## Proteomes of normal- and low-density blood neutrophils from glioblastoma patients and healthy controls (human)

Neutrophils were isolated from the peripheral blood of people with glioblastoma and of healthy donors, and then split on a Percoll density gradient. Normal-density neutrophils are the usual mature circulating cells. The low-density fraction expands in cancer and contains immature neutrophils released early from the bone marrow. From the patients, both fractions were taken from the same blood samples, while the controls provided normal-density cells only.

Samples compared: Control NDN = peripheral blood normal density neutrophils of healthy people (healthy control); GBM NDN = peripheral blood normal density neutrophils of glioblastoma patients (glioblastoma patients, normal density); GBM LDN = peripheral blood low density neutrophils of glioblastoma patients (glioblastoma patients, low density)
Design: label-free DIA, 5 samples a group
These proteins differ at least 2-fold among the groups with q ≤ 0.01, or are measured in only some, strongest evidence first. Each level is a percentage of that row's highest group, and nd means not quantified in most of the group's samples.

gene_name,name,Control NDN,GBM NDN,GBM LDN
IL1R2,Interleukin-1 receptor type 2,3,100,89
MCM3,DNA replication licensing factor MCM3,6,48,100
ASPH,Aspartyl/asparaginyl beta-hydroxylase,16,100,85
IRF2BPL,Probable E3 ubiquitin-protein ligase IRF2BPL,15,100,84
FKBP5,Peptidyl-prolyl cis-trans isomerase FKBP5,34,92,100
SAP30,Histone deacetylase complex subunit SAP30,35,92,100
IL18R1,Interleukin-18 receptor 1,37,100,88

The proteins higher in patients' neutrophils of both densities, such as IL1R2, FKBP5 and IL18R1, are classic glucocorticoid-induced genes. Glioblastoma patients usually receive dexamethasone to control brain swelling, so these differences may reflect steroid treatment rather than the tumour itself. The replication licensing factor MCM3 is highest in the low-density cells, which fits the immature neutrophils within this fraction.